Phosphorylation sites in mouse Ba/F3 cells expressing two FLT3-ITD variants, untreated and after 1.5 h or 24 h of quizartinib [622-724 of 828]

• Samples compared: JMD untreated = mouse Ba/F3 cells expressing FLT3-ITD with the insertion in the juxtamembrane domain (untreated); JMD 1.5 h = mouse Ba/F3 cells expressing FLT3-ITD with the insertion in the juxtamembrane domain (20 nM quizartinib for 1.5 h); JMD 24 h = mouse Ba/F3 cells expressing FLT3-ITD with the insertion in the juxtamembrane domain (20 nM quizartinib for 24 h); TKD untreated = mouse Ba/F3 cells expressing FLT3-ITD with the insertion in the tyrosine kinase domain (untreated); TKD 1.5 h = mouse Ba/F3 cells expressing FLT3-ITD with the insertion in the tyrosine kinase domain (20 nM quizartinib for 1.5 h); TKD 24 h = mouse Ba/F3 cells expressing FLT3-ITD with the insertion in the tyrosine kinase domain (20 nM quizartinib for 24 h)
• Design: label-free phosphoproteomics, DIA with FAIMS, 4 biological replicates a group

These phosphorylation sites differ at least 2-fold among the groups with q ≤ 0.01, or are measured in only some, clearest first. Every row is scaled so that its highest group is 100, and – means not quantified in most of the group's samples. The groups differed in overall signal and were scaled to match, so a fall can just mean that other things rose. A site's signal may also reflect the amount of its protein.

• Smarca4 T609 [Q3TKT4] | JMD untreated = 42, JMD 1.5 h = –, JMD 24 h = 100, TKD untreated = 42, TKD 1.5 h = 34, TKD 24 h = 90
• Stx7 S45 [O70439] | JMD untreated = 49, JMD 1.5 h = 67, JMD 24 h = 100, TKD untreated = 35, TKD 1.5 h = 43, TKD 24 h = 60
• Mink1 S720 [Q9JM52] | JMD untreated = 49, JMD 1.5 h = 40, JMD 24 h = 82, TKD untreated = 49, TKD 1.5 h = 66, TKD 24 h = 100
• Rnf187 S200 [Q8BFX1] | JMD untreated = 57, JMD 1.5 h = 100, JMD 24 h = 35, TKD untreated = 46, TKD 1.5 h = 54, TKD 24 h = 42
• Srrm2 S1355 [Q8BTI8] | JMD untreated = 54, JMD 1.5 h = 57, JMD 24 h = 100, TKD untreated = 46, TKD 1.5 h = 43, TKD 24 h = 84
• Zc3hc1 S406 [Q80YV2] | JMD untreated = 100, JMD 1.5 h = 39, JMD 24 h = 42, TKD untreated = 88, TKD 1.5 h = 53, TKD 24 h = 44
• Ubr5 S2005 [Q80TP3] | JMD untreated = 56, JMD 1.5 h = 62, JMD 24 h = 100, TKD untreated = 43, TKD 1.5 h = 64, TKD 24 h = 78
• Nfrkb S228 [Q6PIJ4] | JMD untreated = 43, JMD 1.5 h = 56, JMD 24 h = 100, TKD untreated = 50, TKD 1.5 h = 53, TKD 24 h = 93
• Ccdc82 S286 [Q6PG04] | JMD untreated = 38, JMD 1.5 h = 34, JMD 24 h = 100, TKD untreated = 52, TKD 1.5 h = 51, TKD 24 h = 89
• Mllt6 S235 [B1AR09] | JMD untreated = 52, JMD 1.5 h = 43, JMD 24 h = 56, TKD untreated = 100, TKD 1.5 h = 85, TKD 24 h = 80
• Anp32a/Anp32c T15 [O35381] | JMD untreated = 35, JMD 1.5 h = 57, JMD 24 h = 96, TKD untreated = 39, TKD 1.5 h = 63, TKD 24 h = 100
• Arhgap11a S284 [Q80Y19] | JMD untreated = 76, JMD 1.5 h = 100, JMD 24 h = 50, TKD untreated = 54, TKD 1.5 h = 77, TKD 24 h = 34
• Ccdc86 S283 [Q9JJ89] | JMD untreated = 100, JMD 1.5 h = 76, JMD 24 h = 40, TKD untreated = 67, TKD 1.5 h = 65, TKD 24 h = 37
• Map3k2 S514 [Q61083] | JMD untreated = 100, JMD 1.5 h = 46, JMD 24 h = 41, TKD untreated = 66, TKD 1.5 h = 38, TKD 24 h = –
• Mepce S24 [Q8K3A9] | JMD untreated = 36, JMD 1.5 h = –, JMD 24 h = 100, TKD untreated = 40, TKD 1.5 h = –, TKD 24 h = 66
• Rprd2 S777 [Q6NXI6] | JMD untreated = 43, JMD 1.5 h = 100, JMD 24 h = 50, TKD untreated = –, TKD 1.5 h = –, TKD 24 h = –
• H1-2/H1-3 S36 [P15864] | JMD untreated = 45, JMD 1.5 h = 80, JMD 24 h = 94, TKD untreated = 45, TKD 1.5 h = 69, TKD 24 h = 100
• Akap11 S133 [E9Q774] | JMD untreated = 35, JMD 1.5 h = 63, JMD 24 h = 100, TKD untreated = –, TKD 1.5 h = –, TKD 24 h = –
• Irf2bpl S526 [Q8K3X4] | JMD untreated = 68, JMD 1.5 h = 100, JMD 24 h = 59, TKD untreated = 49, TKD 1.5 h = 56, TKD 24 h = 37
• Snrnp70 S226 [Q62376] | JMD untreated = 100, JMD 1.5 h = 47, JMD 24 h = 82, TKD untreated = 65, TKD 1.5 h = 39, TKD 24 h = 44
• Rfc1 S250 [P35601] | JMD untreated = 100, JMD 1.5 h = 81, JMD 24 h = 36, TKD untreated = 77, TKD 1.5 h = 74, TKD 24 h = 42
• Ube4b S31 [Q9ES00] | JMD untreated = 95, JMD 1.5 h = 99, JMD 24 h = 39, TKD untreated = 70, TKD 1.5 h = 100, TKD 24 h = 50
• Pnn S450 [O35691] | JMD untreated = 38, JMD 1.5 h = 41, JMD 24 h = 100, TKD untreated = 38, TKD 1.5 h = 43, TKD 24 h = 94
• Lmna S22 [P48678] | JMD untreated = 59, JMD 1.5 h = 100, JMD 24 h = 50, TKD untreated = 42, TKD 1.5 h = 67, TKD 24 h = 45
• Acaca S5 [Q5SWU9] | JMD untreated = 100, JMD 1.5 h = 49, JMD 24 h = –, TKD untreated = 89, TKD 1.5 h = 42, TKD 24 h = –
• Eif4g3 S436 [Q80XI3] | JMD untreated = 100, JMD 1.5 h = 80, JMD 24 h = 45, TKD untreated = 83, TKD 1.5 h = 70, TKD 24 h = 40
• Ncl S616 [P09405] | JMD untreated = 40, JMD 1.5 h = 59, JMD 24 h = 100, TKD untreated = 45, TKD 1.5 h = 50, TKD 24 h = 89
• Phka2 S729 [Q8BWJ3] | JMD untreated = 42, JMD 1.5 h = 100, JMD 24 h = 55, TKD untreated = 54, TKD 1.5 h = 100, TKD 24 h = 69
• Tp53bp1 S571 [P70399] | JMD untreated = 37, JMD 1.5 h = 54, JMD 24 h = 75, TKD untreated = 45, TKD 1.5 h = 52, TKD 24 h = 100
• L3mbtl3 T609 [Q8BLB7] | JMD untreated = 96, JMD 1.5 h = 37, JMD 24 h = 52, TKD untreated = 100, TKD 1.5 h = 42, TKD 24 h = 40
• Ubxn1 T65 [Q922Y1] | JMD untreated = 50, JMD 1.5 h = 55, JMD 24 h = 100, TKD untreated = 39, TKD 1.5 h = 45, TKD 24 h = 78
• Clasp1 S1088 [Q80TV8] | JMD untreated = 78, JMD 1.5 h = 46, JMD 24 h = 36, TKD untreated = 100, TKD 1.5 h = 77, TKD 24 h = 43
• Slc25a11 S6 [Q9CR62] | JMD untreated = 36, JMD 1.5 h = 69, JMD 24 h = 94, TKD untreated = 41, TKD 1.5 h = 60, TKD 24 h = 100
• Ilrun S215 [Q3TT38] | JMD untreated = 83, JMD 1.5 h = 100, JMD 24 h = 47, TKD untreated = 70, TKD 1.5 h = 90, TKD 24 h = 40
• Hexim1 S98 [Q8R409] | JMD untreated = 79, JMD 1.5 h = 42, JMD 24 h = 100, TKD untreated = 71, TKD 1.5 h = 58, TKD 24 h = 86
• Tsc22d4 S254 and/or S258 [Q9EQN3] | JMD untreated = 100, JMD 1.5 h = 39, JMD 24 h = 48, TKD untreated = 98, TKD 1.5 h = 46, TKD 24 h = 52
• Rps19bp1 T31 [Q8C6B9] | JMD untreated = 64, JMD 1.5 h = 100, JMD 24 h = 45, TKD untreated = 42, TKD 1.5 h = 41, TKD 24 h = 38
• Osbpl7 S393 [A2A716] | JMD untreated = 47, JMD 1.5 h = 56, JMD 24 h = 100, TKD untreated = 37, TKD 1.5 h = 50, TKD 24 h = 75
• Hnrnpa2b1 S149 [O88569] | JMD untreated = 37, JMD 1.5 h = 91, JMD 24 h = 100, TKD untreated = –, TKD 1.5 h = 65, TKD 24 h = 84
• Tgif1 T235 and/or T239 [P70284] | JMD untreated = 37, JMD 1.5 h = 53, JMD 24 h = 60, TKD untreated = 63, TKD 1.5 h = 88, TKD 24 h = 100
• Deaf1 S177 [Q9Z1T5] | JMD untreated = 42, JMD 1.5 h = 66, JMD 24 h = 97, TKD untreated = 48, TKD 1.5 h = 70, TKD 24 h = 100
• Cnot3 S299 [Q8K0V4] | JMD untreated = 100, JMD 1.5 h = 89, JMD 24 h = 36, TKD untreated = 81, TKD 1.5 h = 85, TKD 24 h = 40
• Rbl1 S640 [Q64701] | JMD untreated = 100, JMD 1.5 h = 98, JMD 24 h = 46, TKD untreated = 64, TKD 1.5 h = 60, TKD 24 h = 38
• Rcsd1 S83 [Q3UZA1] | JMD untreated = 100, JMD 1.5 h = 44, JMD 24 h = 66, TKD untreated = 81, TKD 1.5 h = 39, TKD 24 h = 40
• Fip1l1 S235 [Q9D824] | JMD untreated = 74, JMD 1.5 h = 100, JMD 24 h = 51, TKD untreated = 49, TKD 1.5 h = 67, TKD 24 h = 41
• Cxxc1 S143 [Q9CWW7] | JMD untreated = 61, JMD 1.5 h = 39, JMD 24 h = 80, TKD untreated = 100, TKD 1.5 h = 64, TKD 24 h = 83
• Taf6 S626 [Q62311] | JMD untreated = 62, JMD 1.5 h = 37, JMD 24 h = 88, TKD untreated = 82, TKD 1.5 h = 39, TKD 24 h = 100
• Srrm2 S1687 [Q8BTI8] | JMD untreated = 42, JMD 1.5 h = 37, JMD 24 h = 64, TKD untreated = 64, TKD 1.5 h = 86, TKD 24 h = 100
• Klhl22 T605 [Q99JN2] | JMD untreated = 73, JMD 1.5 h = 82, JMD 24 h = 36, TKD untreated = 74, TKD 1.5 h = 100, TKD 24 h = –
• Npm1 S225 [Q61937] | JMD untreated = 43, JMD 1.5 h = 39, JMD 24 h = 100, TKD untreated = 43, TKD 1.5 h = 41, TKD 24 h = 83
• Eif3b S40 [Q8JZQ9] | JMD untreated = 42, JMD 1.5 h = 39, JMD 24 h = 59, TKD untreated = 100, TKD 1.5 h = 95, TKD 24 h = 82
• Brca1 S686 [P48754] | JMD untreated = 99, JMD 1.5 h = 100, JMD 24 h = 44, TKD untreated = 75, TKD 1.5 h = 55, TKD 24 h = 38
• Ppp6r3 S550 [Q922D4] | JMD untreated = 100, JMD 1.5 h = 87, JMD 24 h = 51, TKD untreated = 94, TKD 1.5 h = 88, TKD 24 h = 47
• Fosl2 S200 [P47930] | JMD untreated = 90, JMD 1.5 h = 89, JMD 24 h = 55, TKD untreated = 100, TKD 1.5 h = 92, TKD 24 h = 46
• Gps1 T459 [Q99LD4] | JMD untreated = 93, JMD 1.5 h = 100, JMD 24 h = 39, TKD untreated = 75, TKD 1.5 h = 80, TKD 24 h = 44
• Cds2 S20 [Q99L43] | JMD untreated = 42, JMD 1.5 h = 100, JMD 24 h = 76, TKD untreated = 44, TKD 1.5 h = 93, TKD 24 h = 58
• Cdk16/Cdk17 S119 [Q04735] | JMD untreated = 72, JMD 1.5 h = 59, JMD 24 h = 100, TKD untreated = 41, TKD 1.5 h = 40, TKD 24 h = 54
• Irf3 S171 [P70671] | JMD untreated = 100, JMD 1.5 h = 41, JMD 24 h = –, TKD untreated = 80, TKD 1.5 h = 36, TKD 24 h = –
• Etv3 S245 and/or S250 [Q8R4Z4] | JMD untreated = 100, JMD 1.5 h = 36, JMD 24 h = 44, TKD untreated = 85, TKD 1.5 h = 36, TKD 24 h = 38
• Ppm1h T113 [Q3UYC0] | JMD untreated = 40, JMD 1.5 h = 52, JMD 24 h = 100, TKD untreated = 46, TKD 1.5 h = 42, TKD 24 h = 75
• Tet3 T800 [Q8BG87] | JMD untreated = 100, JMD 1.5 h = 38, JMD 24 h = –, TKD untreated = 99, TKD 1.5 h = –, TKD 24 h = –
• Ahctf1 S1507 [Q8CJF7] | JMD untreated = 100, JMD 1.5 h = 96, JMD 24 h = 75, TKD untreated = 82, TKD 1.5 h = 63, TKD 24 h = 38
• Srrm2 S1315 [Q8BTI8] | JMD untreated = 100, JMD 1.5 h = 74, JMD 24 h = 39, TKD untreated = 72, TKD 1.5 h = 71, TKD 24 h = 40
• Resf1 S642 [Q5DTW7] | JMD untreated = 58, JMD 1.5 h = 72, JMD 24 h = 100, TKD untreated = 48, TKD 1.5 h = 45, TKD 24 h = 73
• Arfip1 S79 [G5E8V9] | JMD untreated = 80, JMD 1.5 h = 100, JMD 24 h = 43, TKD untreated = 66, TKD 1.5 h = 74, TKD 24 h = 39
• Rgs14 S203 [P97492] | JMD untreated = 79, JMD 1.5 h = 93, JMD 24 h = 100, TKD untreated = 68, TKD 1.5 h = 57, TKD 24 h = 40
• Rybp S227 [Q8CCI5] | JMD untreated = 100, JMD 1.5 h = 80, JMD 24 h = 46, TKD untreated = 83, TKD 1.5 h = 83, TKD 24 h = 48
• Aebp2 S131 [Q9Z248] | JMD untreated = 64, JMD 1.5 h = 86, JMD 24 h = 37, TKD untreated = 88, TKD 1.5 h = 100, TKD 24 h = 41
• Epb41l2 S193 [O70318] | JMD untreated = 38, JMD 1.5 h = 74, JMD 24 h = 100, TKD untreated = 39, TKD 1.5 h = 59, TKD 24 h = 72
• Ankrd17 S2043 [Q99NH0] | JMD untreated = 94, JMD 1.5 h = 61, JMD 24 h = 41, TKD untreated = 100, TKD 1.5 h = 82, TKD 24 h = 59
• Tnip1 S73 [Q9WUU8] | JMD untreated = 96, JMD 1.5 h = 78, JMD 24 h = 40, TKD untreated = 100, TKD 1.5 h = 76, TKD 24 h = 40
• Cdk18 S66 [Q04899] | JMD untreated = 86, JMD 1.5 h = –, JMD 24 h = 55, TKD untreated = 61, TKD 1.5 h = 100, TKD 24 h = 40
• Ppip5k1 S959 [A2ARP1] | JMD untreated = 76, JMD 1.5 h = 100, JMD 24 h = 75, TKD untreated = 57, TKD 1.5 h = 55, TKD 24 h = 44
• Esco2 S41 [Q8CIB9] | JMD untreated = 100, JMD 1.5 h = 99, JMD 24 h = 39, TKD untreated = 86, TKD 1.5 h = 79, TKD 24 h = 45
• Mdc1 T1480 [Q5PSV9] | JMD untreated = 100, JMD 1.5 h = –, JMD 24 h = 45, TKD untreated = 84, TKD 1.5 h = 79, TKD 24 h = 39
• Nfrkb S493 [Q6PIJ4] | JMD untreated = 49, JMD 1.5 h = 42, JMD 24 h = 100, TKD untreated = 54, TKD 1.5 h = 53, TKD 24 h = 96
• Ankrd17 S2401 [Q99NH0] | JMD untreated = 99, JMD 1.5 h = 100, JMD 24 h = 79, TKD untreated = 70, TKD 1.5 h = 64, TKD 24 h = 44
• Ankrd11 S838 [E9Q4F7] | JMD untreated = 74, JMD 1.5 h = 93, JMD 24 h = 42, TKD untreated = 83, TKD 1.5 h = 100, TKD 24 h = 47
• Kif15 S568 [Q6P9L6] | JMD untreated = 67, JMD 1.5 h = 77, JMD 24 h = 41, TKD untreated = 91, TKD 1.5 h = 100, TKD 24 h = 50
• Rrp1b S672 [Q91YK2] | JMD untreated = 66, JMD 1.5 h = 100, JMD 24 h = 38, TKD untreated = 52, TKD 1.5 h = 71, TKD 24 h = –
• Lsm11 S21 [Q8BUV6] | JMD untreated = 79, JMD 1.5 h = 39, JMD 24 h = 57, TKD untreated = 100, TKD 1.5 h = 64, TKD 24 h = 81
• Peak1 S1050 [Q69Z38] | JMD untreated = 67, JMD 1.5 h = 100, JMD 24 h = –, TKD untreated = 65, TKD 1.5 h = 43, TKD 24 h = –
• Atg2b S240 [Q80XK6] | JMD untreated = 76, JMD 1.5 h = 100, JMD 24 h = 49, TKD untreated = 74, TKD 1.5 h = 64, TKD 24 h = 43
• Srrm2 S1194 [Q8BTI8] | JMD untreated = 41, JMD 1.5 h = 58, JMD 24 h = 66, TKD untreated = 50, TKD 1.5 h = 60, TKD 24 h = 100
• Exosc10 S593 [P56960] | JMD untreated = 100, JMD 1.5 h = 94, JMD 24 h = 47, TKD untreated = 90, TKD 1.5 h = 90, TKD 24 h = 53
• Map7d1 S454 [A2AJI0] | JMD untreated = 100, JMD 1.5 h = 44, JMD 24 h = 39, TKD untreated = 100, TKD 1.5 h = 72, TKD 24 h = –
• Cdk17 S180 [Q8K0D0] | JMD untreated = 51, JMD 1.5 h = 100, JMD 24 h = 91, TKD untreated = 38, TKD 1.5 h = 56, TKD 24 h = 61
• Prrc2c S755 [Q3TLH4] | JMD untreated = 82, JMD 1.5 h = 100, JMD 24 h = 43, TKD untreated = 74, TKD 1.5 h = 69, TKD 24 h = 42
• Smim13 S50 [E9Q942] | JMD untreated = 60, JMD 1.5 h = 98, JMD 24 h = 89, TKD untreated = 55, TKD 1.5 h = 39, TKD 24 h = 100
• Klc4 S565 [Q9DBS5] | JMD untreated = 44, JMD 1.5 h = 51, JMD 24 h = 100, TKD untreated = 41, TKD 1.5 h = 51, TKD 24 h = 80
• Gtse1 S68 [Q8R080] | JMD untreated = 92, JMD 1.5 h = –, JMD 24 h = –, TKD untreated = 100, TKD 1.5 h = 41, TKD 24 h = –
• Hnrnpu S58 [Q8VEK3] | JMD untreated = 39, JMD 1.5 h = 42, JMD 24 h = 76, TKD untreated = 47, TKD 1.5 h = 45, TKD 24 h = 100
• Zbtb44 S161 [Q8R0A2] | JMD untreated = 54, JMD 1.5 h = 54, JMD 24 h = 100, TKD untreated = 45, TKD 1.5 h = 47, TKD 24 h = 77
• Tbc1d4 S789 [Q8BYJ6] | JMD untreated = 81, JMD 1.5 h = 100, JMD 24 h = 52, TKD untreated = 55, TKD 1.5 h = 54, TKD 24 h = 42
• 2310022A10Rik T145 [A0A087WRI8] | JMD untreated = 98, JMD 1.5 h = 54, JMD 24 h = 45, TKD untreated = 100, TKD 1.5 h = 56, TKD 24 h = 56
• Champ1 S603 [Q8K327] | JMD untreated = 83, JMD 1.5 h = 100, JMD 24 h = 42, TKD untreated = 68, TKD 1.5 h = 81, TKD 24 h = 51
• Srgap2 S990 [Q91Z67] | JMD untreated = 86, JMD 1.5 h = –, JMD 24 h = 41, TKD untreated = 100, TKD 1.5 h = –, TKD 24 h = –
• Polh S659 [Q9JJN0] | JMD untreated = 79, JMD 1.5 h = 100, JMD 24 h = 41, TKD untreated = 70, TKD 1.5 h = 63, TKD 24 h = 45
• Slc9a1 S801 [Q61165] | JMD untreated = 100, JMD 1.5 h = 40, JMD 24 h = 50, TKD untreated = –, TKD 1.5 h = –, TKD 24 h = –
• Myo9b S1371 [Q9QY06] | JMD untreated = 100, JMD 1.5 h = 79, JMD 24 h = 44, TKD untreated = 82, TKD 1.5 h = 70, TKD 24 h = 46
• Ccnl1 S361 [Q52KE7] | JMD untreated = 83, JMD 1.5 h = 39, JMD 24 h = 100, TKD untreated = 92, TKD 1.5 h = 69, TKD 24 h = 96
• Tmco1 S60 [Q921L3] | JMD untreated = 58, JMD 1.5 h = 100, JMD 24 h = 45, TKD untreated = 50, TKD 1.5 h = 79, TKD 24 h = 42
• Mcm5 S315 [P49718] | JMD untreated = 50, JMD 1.5 h = 75, JMD 24 h = 100, TKD untreated = 41, TKD 1.5 h = 53, TKD 24 h = 92